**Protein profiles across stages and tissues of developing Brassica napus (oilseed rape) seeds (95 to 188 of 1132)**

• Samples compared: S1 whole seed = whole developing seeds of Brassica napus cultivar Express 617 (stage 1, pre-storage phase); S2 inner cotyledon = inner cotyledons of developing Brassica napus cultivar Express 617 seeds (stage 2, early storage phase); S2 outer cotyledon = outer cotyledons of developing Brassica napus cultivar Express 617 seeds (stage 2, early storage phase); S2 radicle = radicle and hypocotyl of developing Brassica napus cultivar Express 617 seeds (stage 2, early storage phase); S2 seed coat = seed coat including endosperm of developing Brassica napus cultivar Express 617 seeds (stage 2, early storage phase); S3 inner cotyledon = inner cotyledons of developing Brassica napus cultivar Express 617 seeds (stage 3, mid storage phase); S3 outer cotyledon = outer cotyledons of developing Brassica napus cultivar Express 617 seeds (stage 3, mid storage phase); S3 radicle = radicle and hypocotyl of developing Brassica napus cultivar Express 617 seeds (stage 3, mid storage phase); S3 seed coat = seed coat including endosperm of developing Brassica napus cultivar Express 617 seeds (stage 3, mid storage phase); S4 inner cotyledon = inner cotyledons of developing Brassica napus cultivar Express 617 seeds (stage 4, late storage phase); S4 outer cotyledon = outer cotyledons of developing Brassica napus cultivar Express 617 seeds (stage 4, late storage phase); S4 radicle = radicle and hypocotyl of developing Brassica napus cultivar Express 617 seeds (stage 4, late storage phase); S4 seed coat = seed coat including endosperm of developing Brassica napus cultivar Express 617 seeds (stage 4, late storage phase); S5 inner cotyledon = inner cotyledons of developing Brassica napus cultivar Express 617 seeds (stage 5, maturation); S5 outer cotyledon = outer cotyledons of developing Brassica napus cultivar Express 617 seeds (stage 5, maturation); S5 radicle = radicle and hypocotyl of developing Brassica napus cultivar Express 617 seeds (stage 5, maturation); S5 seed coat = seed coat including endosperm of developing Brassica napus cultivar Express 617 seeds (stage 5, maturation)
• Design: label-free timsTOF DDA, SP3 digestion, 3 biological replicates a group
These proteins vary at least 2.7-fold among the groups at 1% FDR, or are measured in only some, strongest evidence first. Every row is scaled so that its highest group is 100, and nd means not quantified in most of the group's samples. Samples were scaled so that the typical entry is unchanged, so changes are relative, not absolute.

id	name	S1 whole seed	S2 inner cotyledon	S2 outer cotyledon	S2 radicle	S2 seed coat	S3 inner cotyledon	S3 outer cotyledon	S3 radicle	S3 seed coat	S4 inner cotyledon	S4 outer cotyledon	S4 radicle	S4 seed coat	S5 inner cotyledon	S5 outer cotyledon	S5 radicle	S5 seed coat
A06p47460.1_BnaDAR	XP_009101736.1 cruciferin BnC1	4	nd	nd	11	nd	16	15	28	nd	51	53	87	24	100	98	100	61
C04p09620.1_BnaDAR	XP_013650239.1 acetyl-coenzyme A carboxylase carboxyl transferase subunit alpha, chloroplastic	32	98	96	82	42	100	95	89	44	90	98	77	54	30	24	12	11
A10p00180.1_BnaDAR	XP_013666266.1 subtilisin-like protease SBT1.1	nd	4	3	2	18	11	5	3	33	4	nd	4	39	9	nd	27	100
A03p00150.1_BnaDAR	XP_013723361.1 aldose reductase	nd	nd	5	11	nd	17	15	28	nd	64	64	65	9	100	96	72	88
C02p39330.1_BnaDAR	XP_009144554.1 glutathione S-transferase F3	55	nd	nd	5	87	5	nd	11	83	nd	13	8	100	9	9	8	30
A01p39290.1_BnaDAR		34	80	79	62	36	74	96	73	34	85	100	49	60	nd	nd	7	13
A02p19370.1_BnaDAR	XP_013620980.1 geranylgeranyl diphosphate reductase, chloroplastic	36	73	90	72	28	100	86	70	39	93	79	61	11	17	7	nd	nd
A08p28240.1_BnaDAR	XP_013730520.1 glutamate--glyoxylate aminotransferase 1	66	65	66	75	46	65	76	70	64	100	96	73	77	18	27	8	31
A03p22490.1_BnaDAR	XP_013734544.1 DNA-directed RNA polymerase V subunit 1-like isoform X2	17	68	82	100	7	65	54	86	3	22	8	40	nd	nd	nd	nd	nd
C09p69000.1_BnaDAR	XP_013743248.1 heparanase-like protein 1	19	7	14	25	27	36	29	47	26	57	61	86	36	100	85	77	72
A03p26370.1_BnaDAR		22	11	9	nd	22	16	12	6	25	28	17	10	32	50	55	32	100
C02p41060.1_BnaDAR	XP_013736630.1 primary amine oxidase	54	12	5	12	35	26	29	27	29	54	56	55	37	83	100	72	70
A05p06670.1_BnaDAR	XP_013748324.1 probable methyltransferase PMT11	42	100	100	65	51	77	81	59	58	52	61	31	62	25	22	11	18
A03p22600.1_BnaDAR		8	nd	nd	3	nd	nd	nd	8	nd	31	14	47	7	97	86	100	69
A03p63200.1_BnaDAR	XP_013724983.1 subtilisin-like protease SBT1.6	5	59	51	100	5	47	47	65	10	51	48	80	26	10	9	62	66
C04p62820.1_BnaDAR	XP_022558045.1 probable peroxygenase 3	54	5	6	nd	74	11	11	nd	66	7	13	nd	91	10	9	8	100
A07p31750.1_BnaDAR	XP_013661616.1 myrosinase-like isoform X2	nd	4	nd	6	nd	52	35	62	nd	65	78	100	14	90	68	67	69
A06p23170.1_BnaDAR		56	90	91	85	62	84	87	83	58	92	100	81	64	55	44	8	82
A10p19240.1_BnaDAR	XP_009120766.2 sucrose synthase 1	81	25	11	37	100	13	5	27	83	7	7	14	97	14	17	13	22
A09p49300.1_BnaDAR	GAV62493.1 Sod_Fe_N domain-containing protein/Ribosomal_S26e domain-containing protein/Sod_Fe_C domain-containing protein	29	14	15	10	18	8	11	12	13	40	42	72	23	100	100	85	76
A06p38380.1_BnaDAR	XP_013644078.1 beta-D-xylosidase 1-like	77	7	10	10	92	6	10	4	100	nd	nd	nd	71	nd	nd	nd	45
A07p00790.1_BnaDAR	XP_009102128.1 NADP-dependent malic enzyme 1	4	nd	nd	nd	5	nd	nd	10	nd	20	14	77	5	91	83	100	81
C06p19050.1_BnaDAR	NP_001302485.1 oleosin 21.2 kDa-like	6	14	17	25	14	37	34	46	16	57	57	65	26	100	97	76	73
A02p02120.1_BnaDAR	XP_013688319.1 cycloartenol-C-24-methyltransferase-like	44	84	80	93	28	96	90	97	21	73	98	100	8	nd	nd	nd	nd
C01p26200.1_BnaDAR	Napin-2	5	15	10	20	5	36	26	39	4	57	50	100	32	90	42	84	68
A05p19180.1_BnaDAR	XP_033146852.1 jacalin-related lectin 34 isoform X1	nd	10	12	6	nd	29	25	30	nd	52	48	54	nd	99	100	77	77
C07p28800.1_BnaDAR	No Annotation	nd	nd	nd	nd	nd	nd	nd	28	nd	70	82	88	5	100	80	53	83
A03p44710.1_BnaDAR		36	100	85	66	20	59	71	35	13	nd	nd	nd	4	nd	nd	nd	nd
C05p13460.1_BnaDAR	XP_022559440.1 SNF1-related protein kinase regulatory subunit gamma-like PV42a	8	10	11	14	5	27	15	23	7	28	26	65	5	90	94	100	88
A04p26570.1_BnaDAR	XP_013744543.1 berberine bridge enzyme-like 15	nd	nd	nd	nd	27	nd	nd	nd	49	nd	nd	3	64	nd	4	7	100
A08p15360.1_BnaDAR	No Annotation	nd	nd	nd	nd	nd	nd	nd	nd	nd	15	14	44	5	70	83	100	71
A06p31840.1_BnaDAR	XP_009150578.1 annexin D2	98	43	49	38	91	39	41	32	100	15	16	34	86	6	17	46	52
A10p02410.1_BnaDAR	XP_009119353.1 cruciferin CRU4	13	7	7	18	nd	16	21	34	8	62	61	100	29	73	82	100	51
A08p20080.1_BnaDAR	XP_009109094.1 ADP,ATP carrier protein 3, mitochondrial	7	nd	nd	nd	nd	14	15	24	9	54	73	77	8	100	88	81	71
C06p13970.1_BnaDAR	XP_013702285.1 beta-D-glucopyranosyl abscisate beta-glucosidase-like	100	2	4	2	74	4	nd	nd	46	nd	3	11	24	6	12	11	10
A06p06470.1_BnaDAR	XP_013640968.1 ATP phosphoribosyltransferase 2, chloroplastic	6	85	76	67	13	85	78	92	20	84	100	73	13	24	24	nd	10
A02p35580.1_BnaDAR	XP_009129400.1 oleosin S2-2	nd	22	25	26	7	22	29	31	20	55	70	61	31	100	99	72	50
A02p37770.1_BnaDAR	XP_013699492.1 3-ketoacyl-CoA thiolase 5, peroxisomal isoform X1	77	23	20	15	85	26	20	17	93	44	39	7	100	nd	nd	nd	6
A10p07910.1_BnaDAR	XP_009140871.1 oleosin 14.9 kDa	6	7	7	19	7	22	35	31	6	50	42	65	20	100	82	64	57
A01p16390.1_BnaDAR	XP_013739719.1 major oleosin NAP-II	12	19	18	26	15	25	28	34	15	51	49	76	33	100	96	67	60
C09p26780.1_BnaDAR	No Annotation	7	8	8	22	nd	32	31	34	nd	50	47	95	23	87	91	100	85
A01p36430.1_BnaDAR		100	6	nd	6	95	6	7	14	90	nd	nd	nd	96	nd	nd	nd	nd
A10p00800.1_BnaDAR	XP_013666346.1 pyruvate dehydrogenase E1 component subunit alpha-3, chloroplastic isoform X1	31	77	93	80	35	83	83	68	37	87	100	77	32	15	14	7	8
A01p16170.1_BnaDAR		3	nd	nd	nd	3	nd	nd	nd	3	nd	nd	nd	3	nd	nd	nd	100
C04p17390.1_BnaDAR	XP_013635288.1 myosin-9	57	11	10	11	87	5	3	5	91	nd	nd	nd	100	nd	nd	nd	nd
A01p14950.1_BnaDAR		100	86	65	86	93	71	74	80	84	49	34	56	94	nd	10	nd	26
C03p14580.1_BnaDAR	XP_013623135.1 outer membrane lipoprotein Blc-like	13	29	36	27	7	30	37	24	18	51	53	51	27	75	100	58	85
A02p13560.1_BnaDAR	XP_009127474.2 glutamine synthetase cytosolic isozyme 1-2	84	9	8	6	91	5	5	10	98	6	9	8	100	12	8	7	14
A03p13490.1_BnaDAR	XP_013699468.1 nitrilase 2	6	9	14	4	nd	36	23	9	nd	32	22	nd	nd	100	73	67	100
A05p38220.1_BnaDAR	XP_009146780.1 ferritin-2, chloroplastic	8	9	15	27	5	23	25	21	12	39	30	51	10	100	71	53	76
C03p04280.1_BnaDAR	RWR90367.1 Alpha-galactosidase 2	40	6	6	18	49	33	30	34	41	60	63	44	41	100	76	56	37
A06p05510.1_BnaDAR		6	100	94	87	6	67	86	55	6	nd	nd	nd	nd	nd	nd	nd	nd
C09p01250.1_BnaDAR	XP_013722833.1 cathepsin B-like protease 3	100	6	6	11	68	nd	nd	16	77	7	nd	12	61	21	39	66	42
C05p61810.1_BnaDAR	XP_013587433.1 acyl-CoA-binding domain-containing protein 4 isoform X2	62	45	51	61	66	37	47	77	100	29	49	27	90	14	9	8	31
A09p27030.1_BnaDAR	XP_013662172.1 putative transferase At4g12130, mitochondrial	5	9	5	10	nd	5	10	11	4	32	13	37	nd	64	77	100	68
C02p47650.1_BnaDAR		40	13	13	12	77	13	14	10	100	9	13	8	73	8	7	14	45
C02p15930.1_BnaDAR	XP_013676176.1 myb-like protein X	51	100	85	76	58	78	72	65	54	34	21	17	46	nd	nd	nd	7
A03p45850.1_BnaDAR		47	100	90	65	18	60	55	51	11	nd	nd	nd	6	nd	nd	nd	nd
C03p24640.1_BnaDAR	XP_013723954.1 heme-binding-like protein At3g10130, chloroplastic	14	5	15	10	nd	15	25	40	9	51	57	72	14	100	83	57	61
A05p05310.1_BnaDAR	XP_009143123.2 transketolase-2, chloroplastic	17	8	6	6	31	19	17	19	16	44	34	55	61	74	67	76	100
A03p23400.1_BnaDAR	XP_013629478.1 villin-2-like	85	17	13	13	88	14	14	10	100	12	11	8	100	8	8	14	7
A05p19370.1_BnaDAR	NP_001288913.1 IAA-amino acid hydrolase ILR1-like 4 precursor	90	7	7	13	90	7	7	16	100	14	26	25	92	25	23	21	56
A05p03930.1_BnaDAR	CAA52786.1 Stearoyl-acyl carrier protein desaturase	22	69	57	56	28	78	80	77	30	92	100	82	35	37	41	12	13
A03p49680.1_BnaDAR	XP_013737382.1 probable enoyl-CoA hydratase 1, peroxisomal	32	12	8	19	59	20	18	33	54	47	68	61	59	100	83	70	78
A08p35690.1_BnaDAR	XP_013657548.1 neutral ceramidase 1	17	18	31	18	6	24	33	40	16	58	54	59	27	77	72	56	100
A03p27840.1_BnaDAR	NP_001303118.1 11-beta-hydroxysteroid dehydrogenase 1B-like	5	nd	nd	nd	nd	nd	nd	8	nd	45	37	63	5	90	100	77	63
A07p41750.1_BnaDAR	XP_013717955.1 dehydrin ERD14	65	31	23	32	80	27	25	22	81	13	13	9	100	9	8	8	15
C09p02070.1_BnaDAR	XP_013609136.1 glutathione S-transferase F3-like	2	nd	nd	nd	4	nd	nd	nd	5	nd	nd	nd	6	24	29	19	100
C06p01180.1_BnaDAR	XP_013592042.1 beta-galactosidase 5	100	nd	nd	nd	72	nd	nd	nd	74	5	nd	nd	27	7	6	6	16
A07p42210.1_BnaDAR	XP_013717969.1 pyrophosphate--fructose 6-phosphate 1-phosphotransferase subunit alpha 2	62	66	82	77	66	100	82	96	62	79	76	84	69	15	18	18	37
A02p13220.1_BnaDAR		64	100	86	98	55	66	73	79	37	31	24	22	23	10	7	nd	18
C04p36280.1_BnaDAR	XP_013698297.1 copper transport protein CCH-like	42	nd	5	nd	33	5	6	nd	63	nd	7	nd	100	nd	nd	nd	8
A09p23460.1_BnaDAR	XP_009114232.1 MLP-like protein 328	50	10	7	7	81	5	7	4	82	6	9	6	100	nd	nd	5	5
A03p21570.1_BnaDAR		86	30	37	37	89	38	45	50	100	13	18	20	53	nd	nd	9	9
A10p03050.1_BnaDAR		6	71	62	65	12	61	72	68	18	100	66	73	19	29	23	nd	18
C03p44350.1_BnaDAR	XP_013684718.1 alpha-L-arabinofuranosidase 1	11	8	7	7	21	7	8	4	23	22	20	14	48	28	33	13	100
A04p28310.1_BnaDAR		35	22	12	32	72	35	29	25	70	6	10	9	100	nd	9	nd	11
C05p35300.1_BnaDAR	XP_013727329.1 nucleolin 1 isoform X1	44	100	99	94	22	78	73	80	8	23	41	30	nd	15	nd	74	nd
A01p11690.1_BnaDAR	XP_013734006.1 bifunctional aspartokinase/homoserine dehydrogenase 2, chloroplastic	29	85	100	84	20	88	62	91	29	68	68	43	15	nd	9	11	8
A09p01960.1_BnaDAR	XP_009111279.2 translocase of chloroplast 159, chloroplastic isoform X1	37	97	100	84	47	84	79	72	43	41	58	21	27	15	18	22	19
C02p21140.1_BnaDAR	AEE34330.1 nucleolin	nd	23	29	31	nd	52	49	42	10	69	100	74	8	71	92	71	78
A09p46790.1_BnaDAR		28	15	15	14	25	5	11	14	38	25	12	9	42	81	100	84	97
A06p21640.1_BnaDAR	XP_009150318.1 serine carboxypeptidase-like 48	51	4	nd	nd	88	12	13	9	73	6	nd	6	100	nd	nd	nd	12
C07p00490.1_BnaDAR	XP_013675963.1 shikimate O-hydroxycinnamoyltransferase isoform X2	4	nd	nd	nd	8	23	14	20	nd	33	39	16	13	65	87	7	100
A02p09780.1_BnaDAR	XP_013685711.1 trigger factor-like protein TIG, Chloroplastic	16	85	100	84	25	80	83	75	26	26	37	15	13	nd	nd	6	nd
A08p34340.1_BnaDAR	XP_013657720.1 2,3-bisphosphoglycerate-independent phosphoglycerate mutase 1	77	63	55	74	81	57	49	49	73	26	40	18	100	7	6	16	12
A09p65970.1_BnaDAR		63	40	39	30	72	45	30	46	70	46	57	37	100	9	6	29	36
C08p26510.1_BnaDAR	NP_001303179.1 naringenin,2-oxoglutarate 3-dioxygenase	42	11	11	13	52	27	35	20	51	25	37	6	100	nd	nd	nd	5
A06p09480.1_BnaDAR	XP_009148623.2 pyrophosphate--fructose 6-phosphate 1-phosphotransferase subunit beta 1	57	85	90	93	51	100	98	95	58	84	68	72	61	13	20	17	30
A09p52900.1_BnaDAR	XP_009116752.2 probable pectinesterase/pectinesterase inhibitor 36	3	nd	nd	nd	nd	nd	nd	11	nd	62	68	61	28	94	100	61	40
A06p27580.1_BnaDAR		72	18	9	33	60	27	25	48	64	40	28	38	72	100	94	73	95
C03p36280.1_BnaDAR	XP_022555036.1 aspartic proteinase A3-like isoform X1	8	17	21	12	44	25	30	19	58	28	25	32	100	30	27	40	76
A08p31430.1_BnaDAR	XP_009110463.1 heat shock 70 kDa protein 5	3	nd	nd	nd	nd	nd	nd	nd	nd	21	13	50	nd	100	94	82	73
A04p03620.1_BnaDAR		10	100	78	66	14	66	77	45	14	36	45	nd	6	nd	nd	nd	nd